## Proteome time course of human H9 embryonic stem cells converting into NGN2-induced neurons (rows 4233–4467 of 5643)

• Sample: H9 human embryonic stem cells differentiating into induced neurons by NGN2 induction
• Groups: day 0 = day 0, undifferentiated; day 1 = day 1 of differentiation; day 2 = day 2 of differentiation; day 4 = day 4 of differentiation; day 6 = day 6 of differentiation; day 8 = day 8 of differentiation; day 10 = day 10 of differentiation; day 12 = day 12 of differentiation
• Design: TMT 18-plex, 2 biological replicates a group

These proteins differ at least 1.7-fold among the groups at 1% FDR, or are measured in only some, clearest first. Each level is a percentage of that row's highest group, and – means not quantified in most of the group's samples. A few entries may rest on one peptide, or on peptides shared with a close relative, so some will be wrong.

Gene	Name	day 0	day 1	day 2	day 4	day 6	day 8	day 10	day 12
METTL13	eEF1A lysine and N-terminal methyltransferase	86	100	94	74	65	55	54	62
HEBP1	Heme-binding protein 1	82	95	100	77	82	50	40	58
DGKZ	Diacylglycerol kinase zeta	60	73	88	100	76	55	55	53
NEDD4L	E3 ubiquitin-protein ligase NEDD4-like	50	73	100	78	66	63	60	61
SETD5	Histone-lysine N-methyltransferase SETD5	50	77	74	99	100	48	42	73
RASA1	Ras GTPase-activating protein 1	62	55	55	76	86	97	95	100
MTX3	Metaxin-3	52	66	83	94	85	100	93	93
IQGAP3	Ras GTPase-activating-like protein IQGAP3	77	76	100	69	71	63	57	51
POR	NADPH--cytochrome P450 reductase	97	100	88	53	59	85	90	92
HNRNPLL	Heterogeneous nuclear ribonucleoprotein L-like	48	54	60	68	71	90	95	100
RO60	RNA-binding protein RO60	52	59	71	85	95	88	88	100
PHYHD1	Phytanoyl-CoA dioxygenase domain-containing protein 1	46	58	90	100	96	65	58	48
AKAP8	A-kinase anchor protein 8	100	77	63	60	58	50	47	51
NUDCD1	NudC domain-containing protein 1	100	91	80	77	65	57	51	51
QPCTL	Glutaminyl-peptide cyclotransferase-like protein	100	67	59	53	49	47	44	43
NBN	Nibrin	50	70	63	83	92	100	92	91
MAST4	Microtubule-associated serine/threonine-protein kinase 4	48	63	79	96	84	96	100	92
ARHGAP1	Rho GTPase-activating protein 1	100	82	74	58	51	60	61	56
EMC9	ER membrane protein complex subunit 9	96	100	88	53	46	59	63	53
GNPTG	N-acetylglucosamine-1-phosphotransferase subunit gamma	38	49	60	68	65	83	97	100
CHD3	Chromodomain-helicase-DNA-binding protein 3	53	57	60	86	100	89	94	98
ZDHHC6	Palmitoyltransferase ZDHHC6	47	49	61	77	87	90	91	100
RDH11	Retinol dehydrogenase 11	100	91	73	48	55	73	78	79
MAN2C1	Alpha-mannosidase 2C1	53	50	55	76	84	100	85	84
RAB6A	Ras-related protein Rab-6A	56	55	57	57	64	83	93	100
PHACTR1	Phosphatase and actin regulator 1	40	25	23	25	38	56	100	87
PLEKHM1	Pleckstrin homology domain-containing family M member 1	49	83	100	66	62	67	65	65
PHGDH	D-3-phosphoglycerate dehydrogenase	92	100	96	64	53	55	52	47
DCAF8	DDB1- and CUL4-associated factor 8	76	67	82	100	76	66	62	51
KIAA0232	Uncharacterized protein KIAA0232	50	56	80	100	91	61	63	78
AHCY	Adenosylhomocysteinase	100	87	85	69	60	65	62	53
BRF1	Transcription factor IIIB 90 kDa subunit	43	61	89	93	100	84	86	76
KLHL24	Kelch-like protein 24	71	51	54	79	91	92	94	100
PUS10	tRNA pseudouridine synthase Pus10	61	42	51	70	59	100	93	57
HSP90AA1	Heat shock protein HSP 90-alpha	100	92	77	59	54	57	59	59
SKP1	S-phase kinase-associated protein 1	45	79	72	81	93	74	86	100
PLBD2	Putative phospholipase B-like 2	51	58	83	80	85	80	100	94
TNIP1	TNFAIP3-interacting protein 1	49	71	85	100	85	80	69	59
PTPN2	Tyrosine-protein phosphatase non-receptor type 2	100	92	90	79	66	58	56	54
C1QBP	Complement component 1 Q subcomponent-binding protein, mitochondrial	100	86	72	63	56	50	53	50
PRPF3	U4/U6 small nuclear ribonucleoprotein Prp3	100	68	56	62	65	44	53	68
ALKBH7	Alpha-ketoglutarate-dependent dioxygenase alkB homolog 7, mitochondrial	100	70	55	62	64	69	60	49
ACIN1	Isoform of Q9UKV3, Apoptotic chromatin condensation inducer in the nucleus	100	68	65	72	75	47	51	74
ADNP2	Activity-dependent neuroprotector homeobox protein 2	100	72	49	42	48	41	39	42
NUP85	Nuclear pore complex protein Nup85	100	58	47	42	49	50	43	42
SOX4	Transcription factor SOX-4	67	46	45	67	65	76	92	100
ACTR5	Actin-related protein 5	100	75	83	67	58	54	54	54
RMDN3	Regulator of microtubule dynamics protein 3	48	60	66	75	58	95	100	87
RABL6	Rab-like protein 6	71	41	57	73	88	57	82	100
THOC2	THO complex subunit 2	100	46	42	48	55	40	51	55
KDM3A	Lysine-specific demethylase 3A	100	84	60	66	64	60	62	52
TRAM1	Translocating chain-associated membrane protein 1	82	100	94	87	75	65	57	51
TSEN54	tRNA-splicing endonuclease subunit Sen54	100	60	56	57	59	59	56	51
AGO3	Protein argonaute-3	83	64	53	60	73	88	87	100
DMXL1	DmX-like protein 1	88	100	84	70	57	55	56	56
IBTK	Inhibitor of Bruton tyrosine kinase	100	81	65	67	59	56	54	52
KCTD5	BTB/POZ domain-containing protein KCTD5	68	67	64	52	68	92	100	95
CREG1	Protein CREG1	93	88	97	100	82	67	69	51
CDC45	Cell division control protein 45 homolog	75	78	100	59	67	51	58	48
SLC25A15	Mitochondrial ornithine transporter 1	54	51	63	95	100	84	88	90
DNAJB2	DnaJ homolog subfamily B member 2	44	60	68	66	59	81	87	100
TMEM87A	Transmembrane protein 87A	100	82	64	55	55	57	55	54
RETREG2	Reticulophagy regulator 2	54	57	69	52	62	77	89	100
MRRF	Ribosome-recycling factor, mitochondrial	100	78	61	59	57	52	54	50
NDUFS6	NADH dehydrogenase [ubiquinone] iron-sulfur protein 6, mitochondrial	55	47	45	57	65	77	90	100
TM7SF3	Transmembrane 7 superfamily member 3	46	41	48	100	68	48	49	39
SFXN2	Sideroflexin-2	62	65	73	100	88	65	54	41
NIPA2	Magnesium transporter NIPA2	43	100	76	44	51	36	36	51
PPT1	Palmitoyl-protein thioesterase 1	100	75	74	89	62	54	56	55
SLC44A1	Choline transporter-like protein 1	100	73	72	56	52	47	47	40
GRK6	G protein-coupled receptor kinase 6	92	93	100	91	79	52	55	68
SGCB	Beta-sarcoglycan	42	62	45	47	57	78	97	100
RNF146	E3 ubiquitin-protein ligase RNF146	46	54	67	65	75	90	100	93
KCTD9	BTB/POZ domain-containing protein KCTD9	88	100	100	56	55	57	57	54
RMI1	RecQ-mediated genome instability protein 1	99	100	85	58	67	59	57	51
AP5B1	AP-5 complex subunit beta-1	91	100	85	62	54	59	54	53
GIT2	ARF GTPase-activating protein GIT2	54	60	83	92	85	100	99	94
SMARCA5	SWI/SNF-related matrix-associated actin-dependent regulator of chromatin subfamily A member 5	100	80	62	52	56	58	60	63
MAGI3	Membrane-associated guanylate kinase, WW and PDZ domain-containing protein 3	52	63	76	70	83	81	87	100
RHOB	Rho-related GTP-binding protein RhoB	46	46	51	56	63	62	72	100
SLFN5	Schlafen family member 5	45	73	89	87	91	89	96	100
GLRX	Glutaredoxin-1	45	44	60	50	70	42	68	100
ADSL	Adenylosuccinate lyase	100	82	64	62	56	68	61	52
TRERF1	Transcriptional-regulating factor 1	100	48	54	63	56	55	53	53
ZNF507	Zinc finger protein 507	100	76	78	67	63	53	52	48
MCM6	DNA replication licensing factor MCM6	100	99	89	72	70	59	57	54
RPS26P11	Putative ribosomal protein eS26-like	94	100	74	67	58	54	58	46
CC2D1B	Coiled-coil and C2 domain-containing protein 1B	100	100	90	64	50	49	52	51
NGLY1	Peptide-N(4)-(N-acetyl-beta-glucosaminyl)asparagine amidase	61	54	58	76	83	94	99	100
ASPHD2	Aspartate beta-hydroxylase domain-containing protein 2	49	73	100	47	38	41	45	36
WDFY3	WD repeat and FYVE domain-containing protein 3	54	50	59	61	73	84	100	99
KIF13A	Kinesin-like protein KIF13A	65	54	61	72	85	87	96	100
ZSWIM8	Zinc finger SWIM domain-containing protein 8	50	77	88	83	87	83	79	100
B4GALT4	Beta-1,4-galactosyltransferase 4	100	68	77	51	39	46	36	33
KLHL25	Kelch-like protein 25	46	92	100	62	70	71	77	73
PMF1	Polyamine-modulated factor 1	90	100	95	87	98	60	48	77
NUDC	Nuclear migration protein nudC	100	88	73	55	54	67	64	59
ARMCX4	Armadillo repeat-containing X-linked protein 4	97	100	72	62	42	53	50	50
ZC3H12C	Probable ribonuclease ZC3H12C	49	83	78	84	91	100	97	89
H3BN98	readthrough, 40S ribosomal protein S15a	100	95	74	58	55	67	61	52
ZNF592	Zinc finger protein 592	65	79	100	85	71	58	46	50
MRPS7	Small ribosomal subunit protein uS7m	100	81	74	75	69	62	58	52
USE1	Vesicle transport protein USE1	48	58	63	67	82	100	93	90
PPIB	Peptidyl-prolyl cis-trans isomerase B	100	64	62	53	54	41	47	52
TMEM43	Transmembrane protein 43	57	55	50	63	80	98	100	92
PTPRE	Receptor-type tyrosine-protein phosphatase epsilon	39	89	100	59	53	37	43	39
ADAM17	Disintegrin and metalloproteinase domain-containing protein 17	81	100	78	83	62	54	52	51
MED15	Mediator of RNA polymerase II transcription subunit 15	100	71	63	67	68	47	47	57
ZNF316	Zinc finger protein 316	52	47	53	77	82	99	100	95
TRAPPC9	Trafficking protein particle complex subunit 9	50	55	66	81	85	93	100	100
FLII	Protein flightless-1 homolog	98	96	100	77	65	69	63	54
MFSD14B	Hippocampus abundant transcript-like protein 1	49	100	73	63	59	51	56	54
FAM20B	Glycosaminoglycan xylosylkinase	46	54	68	86	90	93	100	90
EIF4A1	Eukaryotic initiation factor 4A-I	88	100	68	53	54	56	47	50
EPS15L1	Epidermal growth factor receptor substrate 15-like 1	54	57	69	78	84	97	99	100
SIPA1L1	Signal-induced proliferation-associated 1-like protein 1	47	100	95	59	59	59	52	50
HSP90B1	Endoplasmin	100	92	84	68	61	60	57	53
ATP6AP2	Renin receptor	96	100	92	62	59	56	57	51
MTDH	Protein LYRIC	100	74	65	77	99	40	50	66
NRF1	Nuclear respiratory factor 1	53	60	69	87	100	100	98	91
DIP2A	Disco-interacting protein 2 homolog A	56	53	70	69	88	91	94	100
HARS2	Histidine--tRNA ligase, mitochondrial	54	59	67	81	86	84	98	100
RPS24	Small ribosomal subunit protein eS24	94	100	74	61	58	62	58	52
HSD17B10	3-hydroxyacyl-CoA dehydrogenase type-2	62	55	73	97	96	94	99	100
GLI3	Transcriptional activator GLI3	43	66	95	96	61	84	96	100
RBM38	RNA-binding protein 38	95	79	100	95	68	72	56	44
ACVR2B	Activin receptor type-2B	78	100	76	49	51	49	50	53
COQ5	2-methoxy-6-polyprenyl-1,4-benzoquinol methylase, mitochondrial	55	53	68	86	84	98	100	90
MANBA	Beta-mannosidase	70	70	77	100	91	64	60	53
MFSD4B	Sodium-dependent glucose transporter 1	47	68	84	100	94	75	63	82
USP45	Ubiquitin carboxyl-terminal hydrolase 45	100	90	87	55	43	42	41	39
DIXDC1	Dixin	51	56	60	87	96	97	96	100
HIC2	Hypermethylated in cancer 2 protein	48	75	85	95	90	93	90	100
PFDN4	Prefoldin subunit 4	42	66	51	63	81	91	100	94
EIF3L	Eukaryotic translation initiation factor 3 subunit L	100	96	90	80	71	49	58	67
SIMC1	SUMO-interacting motif-containing protein 1	52	93	100	75	79	60	59	58
DEPDC5	GATOR1 complex protein DEPDC5	62	54	65	81	91	93	99	100
ERCC6	DNA excision repair protein ERCC-6	52	86	97	100	92	79	78	78
HEATR5A	HEAT repeat-containing protein 5A	88	94	100	83	67	65	59	52
LACTB	Serine beta-lactamase-like protein LACTB, mitochondrial	55	73	100	79	55	71	65	51
ZFYVE1	Zinc finger FYVE domain-containing protein 1	54	59	63	64	68	86	99	100
PRKX	cAMP-dependent protein kinase catalytic subunit PRKX	50	48	65	84	74	80	95	100
NOTCH1	Neurogenic locus notch homolog protein 1	100	80	83	86	87	51	55	55
TMEM94	Transmembrane protein 94	49	49	76	92	98	67	77	100
MAP3K4	Mitogen-activated protein kinase kinase kinase 4	100	91	82	85	89	63	53	66
GRID2	Glutamate receptor ionotropic, delta-2	100	62	38	77	92	70	76	65
RRAGA	Ras-related GTP-binding protein A	49	75	77	100	91	83	81	80
FXR2	RNA-binding protein FXR2	46	59	70	71	70	90	89	100
PRKAG1	5'-AMP-activated protein kinase subunit gamma-1	54	63	66	88	91	98	100	96
LRPAP1	Alpha-2-macroglobulin receptor-associated protein	74	100	99	72	64	47	43	48
GTPBP3	5-taurinomethyluridine-[tRNA] synthase subunit GTPB3, mitochondrial	82	61	50	67	77	88	90	100
UBXN2B	UBX domain-containing protein 2B	66	57	44	71	79	76	69	100
PAK3	Serine/threonine-protein kinase PAK 3	71	57	56	56	60	87	100	94
ZFYVE27	Protrudin	52	81	89	69	80	100	100	98
MGAT4B	Alpha-1,3-mannosyl-glycoprotein 4-beta-N-acetylglucosaminyltransferase B	92	100	61	47	43	65	64	50
TMTC1	Protein O-mannosyl-transferase TMTC1	71	40	42	51	73	88	84	100
MRPS27	Small ribosomal subunit protein mS27	100	76	71	72	70	61	57	52
MTPAP	Poly(A) RNA polymerase, mitochondrial	100	88	83	79	66	55	54	51
ZBED4	Zinc finger BED domain-containing protein 4	56	50	71	85	100	91	90	100
DUSP9	Dual specificity protein phosphatase 9	74	89	49	60	41	66	88	100
PFKFB2	6-phosphofructo-2-kinase/fructose-2,6-bisphosphatase 2	88	100	94	75	58	55	61	63
ACOT7	Cytosolic acyl coenzyme A thioester hydrolase	89	73	67	54	62	84	100	100
BIN3	Bridging integrator 3	48	54	84	100	87	79	66	61
VPS26C	Vacuolar protein sorting-associated protein 26C	53	58	73	88	93	92	99	100
MPHOSPH8	M-phase phosphoprotein 8	100	59	57	67	62	41	47	52
SGO1	Shugoshin 1	91	100	94	50	62	50	51	49
PXK	PX domain-containing protein kinase-like protein	75	72	100	96	72	67	59	53
P4HA1	Prolyl 4-hydroxylase subunit alpha-1	84	93	97	99	100	80	65	53
GSTM4	Glutathione S-transferase Mu 4	46	59	97	95	86	89	100	77
MAGI1	Membrane-associated guanylate kinase, WW and PDZ domain-containing protein 1	100	82	64	59	62	53	59	65
REEP4	Receptor expression-enhancing protein 4	100	95	89	53	72	85	92	93
ARL8B	ADP-ribosylation factor-like protein 8B	53	63	60	84	89	74	96	100
RFC3	Replication factor C subunit 3	100	94	90	71	67	56	55	51
SMC3	Structural maintenance of chromosomes protein 3	100	73	80	92	86	50	68	68
BANF1	Barrier-to-autointegration factor	32	38	44	51	100	39	38	51
ARHGAP39	Rho GTPase-activating protein 39	66	70	41	39	54	61	76	100
BGN	Biglycan	70	75	44	79	100	65	62	37
FKBP2	Peptidyl-prolyl cis-trans isomerase FKBP2	53	64	70	67	62	95	100	94
ENTR1	Endosome-associated-trafficking regulator 1	100	58	45	54	53	62	55	46
DENND11	DENN domain-containing protein 11	100	68	58	48	51	48	43	49
E2F5	Transcription factor E2F5	95	91	93	100	89	74	60	49
CASKIN2	Caskin-2	100	94	78	58	61	55	57	65
LMCD1	LIM and cysteine-rich domains protein 1	100	93	56	44	48	54	53	59
KLHL22	Kelch-like protein 22	48	79	100	62	70	81	87	82
CNOT8	CCR4-NOT transcription complex subunit 8	97	100	65	47	80	74	84	78
C16orf87	UPF0547 protein C16orf87	71	100	98	93	80	60	59	53
TAF5L	TAF5-like RNA polymerase II p300/CBP-associated factor-associated factor 65 kDa subunit 5L	50	53	61	76	80	84	91	100
HEXA	Beta-hexosaminidase subunit alpha	57	57	60	100	97	94	96	87
VPS37D	Vacuolar protein sorting-associated protein 37D	39	45	100	97	86	89	91	83
DPY19L4	Probable C-mannosyltransferase DPY19L4	37	75	89	100	98	95	84	78
TMEM126A	Transmembrane protein 126A	47	59	67	86	100	96	89	87
THYN1	Thymocyte nuclear protein 1	71	55	58	82	83	90	97	100
INTS6	Integrator complex subunit 6	97	99	84	100	90	68	55	66
SEH1L	Nucleoporin SEH1	100	63	52	51	53	65	65	51
VMP1	Vacuole membrane protein 1	49	99	100	84	93	38	38	64
TFDP2	Transcription factor Dp-2	53	75	72	100	99	87	83	82
RPP25L	Ribonuclease P protein subunit p25-like protein	87	100	81	63	60	55	55	57
CORO1B	Coronin-1B	49	89	93	85	81	100	99	92
RABGGTA	Geranylgeranyl transferase type-2 subunit alpha	48	59	78	85	82	85	99	100
AARS1	Alanine--tRNA ligase, cytoplasmic	100	97	82	55	55	57	64	58
RNF187	E3 ubiquitin-protein ligase RNF187	46	100	59	46	49	51	56	44
TYW3	tRNA wybutosine-synthesizing protein 3 homolog	96	100	92	75	58	64	53	47
ZBTB37	Zinc finger and BTB domain-containing protein 37	60	46	52	92	91	86	88	100
MLLT11	Protein AF1q	81	99	53	42	74	99	95	100
ELP4	Elongator complex protein 4	100	99	87	77	65	66	54	50
USP12	Ubiquitin carboxyl-terminal hydrolase 12	50	47	49	56	74	79	95	100
EFNB3	Ephrin-B3	43	44	52	75	83	67	93	100
TGFBR3	Transforming growth factor beta receptor type 3	75	67	100	62	51	54	48	46
RASIP1	Ras-interacting protein 1	88	85	100	76	63	41	43	52
LRIG3	Leucine-rich repeats and immunoglobulin-like domains protein 3	47	100	94	83	62	54	52	41
MAPK1	Mitogen-activated protein kinase 1	53	74	85	81	83	91	94	100
TRABD	TraB domain-containing protein	100	82	74	54	42	42	41	50
SMC2	Structural maintenance of chromosomes protein 2	89	97	100	76	74	59	60	53
KRI1	Protein KRI1 homolog	100	78	90	66	61	49	47	53
TMEM11	Transmembrane protein 11, mitochondrial	51	56	61	74	83	81	87	100
LMNB1	Lamin-B1	55	53	59	69	90	90	94	100
MED12	Mediator of RNA polymerase II transcription subunit 12	52	58	63	95	100	63	62	80
USP11	Ubiquitin carboxyl-terminal hydrolase 11	56	65	57	74	82	91	99	100
KARS1	Lysine--tRNA ligase	100	81	70	66	63	52	56	59
ATP13A2	Polyamine-transporting ATPase 13A2	98	100	77	56	58	54	63	65
GALNT4	Polypeptide N-acetylgalactosaminyltransferase 4	78	97	100	99	87	78	62	48
NDUFB4	NADH dehydrogenase [ubiquinone] 1 beta subcomplex subunit 4	58	46	44	58	60	79	88	100
SLC25A22	Mitochondrial glutamate carrier 1	65	55	77	98	100	89	93	96
PUSL1	tRNA pseudouridine synthase-like 1	100	73	71	62	38	40	47	41
AP1M1	AP-1 complex subunit mu-1	54	60	74	93	96	99	95	100
CNPY3	Protein canopy homolog 3	50	70	78	84	81	100	94	83
PTPMT1	Phosphatidylglycerophosphatase and protein-tyrosine phosphatase 1	100	90	97	82	82	61	55	56
RRP9	U3 small nucleolar RNA-interacting protein 2	100	92	64	57	52	55	47	49
SNAP29	Synaptosomal-associated protein 29	53	68	100	86	83	86	92	91
SEPTIN8	Septin-8	55	62	72	80	88	93	100	100
ERH	Enhancer of rudimentary homolog	43	61	67	76	84	99	92	100
IGF2BP2	Insulin-like growth factor 2 mRNA-binding protein 2	71	48	52	62	63	99	100	56
PPP6C	Serine/threonine-protein phosphatase 6 catalytic subunit	43	79	74	66	57	100	94	73
CLASP2	Isoform of O75122, CLIP-associating protein 2	94	100	82	65	53	61	69	86
TOMM20	Mitochondrial import receptor subunit TOM20 homolog	100	55	46	54	54	44	46	47